# Serum lipidome of wild-type and Chchd10 S55L knock-in female mice fed a control or high-fat diet

CHCHD10 is a small mitochondrial protein, and mice carrying one copy of the S55L knock-in mutation (matching the human pathogenic S59L) develop a fatal mitochondrial cardiomyopathy in which the heart relies more on glycolysis than on fatty acid oxidation. To push the heart back toward fat use, wild-type and mutant female mice were kept on a control diet (10% fat, 70% carbohydrate) or a high-fat diet (60% fat, 20% carbohydrate). Serum was collected at about 250 days of age, and lipids were profiled by reversed-phase LC-MS in positive ion mode.

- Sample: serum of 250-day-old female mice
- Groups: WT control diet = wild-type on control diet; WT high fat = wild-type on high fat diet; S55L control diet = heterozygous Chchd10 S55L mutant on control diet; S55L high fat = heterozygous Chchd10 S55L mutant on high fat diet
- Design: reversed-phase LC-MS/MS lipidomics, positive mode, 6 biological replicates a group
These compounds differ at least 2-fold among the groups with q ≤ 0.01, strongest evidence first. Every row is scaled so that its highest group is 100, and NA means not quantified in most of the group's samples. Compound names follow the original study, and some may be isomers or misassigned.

DG 38:6: WT control diet = 17, WT high fat = 82, S55L control diet = 15, S55L high fat = 100; SM 37:1;O2: WT control diet = 24, WT high fat = 100, S55L control diet = 17, S55L high fat = 62; Cer 42:1;O3: WT control diet = 36, WT high fat = 100, S55L control diet = 20, S55L high fat = 81; TG 52:0: WT control diet = 15, WT high fat = 36, S55L control diet = 11, S55L high fat = 100; SM 36:3;O2: WT control diet = 25, WT high fat = 100, S55L control diet = 21, S55L high fat = 62; PE 36:1: WT control diet = 36, WT high fat = 64, S55L control diet = 22, S55L high fat = 100; SM 34:0;O2: WT control diet = 44, WT high fat = 100, S55L control diet = 28, S55L high fat = 81; PC 38:7: WT control diet = 46, WT high fat = 95, S55L control diet = 26, S55L high fat = 100; PC O-40:8: WT control diet = 53, WT high fat = 100, S55L control diet = 28, S55L high fat = 75; TG 50:0: WT control diet = 26, WT high fat = 47, S55L control diet = 18, S55L high fat = 100; TG 52:1: WT control diet = 17, WT high fat = 44, S55L control diet = 18, S55L high fat = 100; PC 35:4: WT control diet = 54, WT high fat = 100, S55L control diet = 30, S55L high fat = 70; PE 36:2: WT control diet = 36, WT high fat = 74, S55L control diet = 20, S55L high fat = 100; PC O-36:4: WT control diet = 59, WT high fat = 100, S55L control diet = 33, S55L high fat = 87; SM 35:2;O2: WT control diet = 35, WT high fat = 100, S55L control diet = 34, S55L high fat = 76; TG 52:1;O: WT control diet = 24, WT high fat = 34, S55L control diet = 18, S55L high fat = 100; TG 56:6: WT control diet = 34, WT high fat = 95, S55L control diet = 43, S55L high fat = 100; TG 52:2;O: WT control diet = 21, WT high fat = 34, S55L control diet = 18, S55L high fat = 100; PC 32:1: WT control diet = 100, WT high fat = 33, S55L control diet = 41, S55L high fat = 29; SM 36:2;O2: WT control diet = 27, WT high fat = 100, S55L control diet = 26, S55L high fat = 61; TG 56:8: WT control diet = 25, WT high fat = 84, S55L control diet = 39, S55L high fat = 100; SM 34:1;O2: WT control diet = 36, WT high fat = 100, S55L control diet = 26, S55L high fat = 60; SM 35:1;O2: WT control diet = 35, WT high fat = 100, S55L control diet = 25, S55L high fat = 81; PE 38:4: WT control diet = 48, WT high fat = 96, S55L control diet = 32, S55L high fat = 100; PC 38:3: WT control diet = 39, WT high fat = 100, S55L control diet = 31, S55L high fat = 49; TG 56:9: WT control diet = 28, WT high fat = 100, S55L control diet = 31, S55L high fat = 98; SM 36:0;O2: WT control diet = 28, WT high fat = 100, S55L control diet = 21, S55L high fat = 58; TG 56:7: WT control diet = 33, WT high fat = 92, S55L control diet = 55, S55L high fat = 100; TG 52:3;O: WT control diet = 33, WT high fat = 34, S55L control diet = 24, S55L high fat = 100; TG 54:6: WT control diet = 49, WT high fat = 93, S55L control diet = 29, S55L high fat = 100.
LPC 14:0: WT control diet = 100, WT high fat = 45, S55L control diet = 75, S55L high fat = 42; DG 36:4: WT control diet = 42, WT high fat = 46, S55L control diet = 32, S55L high fat = 100; PC 42:9: WT control diet = 100, WT high fat = 66, S55L control diet = 62, S55L high fat = 37; SM 36:1;O2: WT control diet = 34, WT high fat = 100, S55L control diet = 26, S55L high fat = 66; TG 53:1: WT control diet = 35, WT high fat = 57, S55L control diet = 37, S55L high fat = 100; TG 54:4;O: WT control diet = 43, WT high fat = 41, S55L control diet = 32, S55L high fat = 100; TG 54:3: WT control diet = 67, WT high fat = 40, S55L control diet = 100, S55L high fat = 67; PC 44:12: WT control diet = 100, WT high fat = 50, S55L control diet = 67, S55L high fat = 44; TG 56:3: WT control diet = 61, WT high fat = 34, S55L control diet = 100, S55L high fat = 52; PC O-32:2: WT control diet = 100, WT high fat = 80, S55L control diet = 37, S55L high fat = 79; LPC 18:1: WT control diet = 100, WT high fat = 53, S55L control diet = 69, S55L high fat = 46; PC 36:6: WT control diet = 100, WT high fat = 66, S55L control diet = 66, S55L high fat = 48; DG 50:2: WT control diet = 100, WT high fat = 40, S55L control diet = 50, S55L high fat = 41; TG 52:4: WT control diet = 37, WT high fat = 51, S55L control diet = 43, S55L high fat = 100.

Most of the varying lipids rise with the high-fat diet in both genotypes: sphingomyelins tend to peak in wild-type mice on high fat, while saturated and monounsaturated triglycerides such as TG 50:0, TG 52:0 and TG 52:1 peak in mutant mice on high fat. The opposite pattern holds for PC 32:1, LPC 14:0 and LPC 18:1, which are highest in wild-type mice on the carbohydrate-rich control diet. This fits increased de novo lipogenesis on that diet. Because the two diets differ in carbohydrate as well as fat, these shifts reflect overall diet composition, and lipids are annotated only by summed chain composition.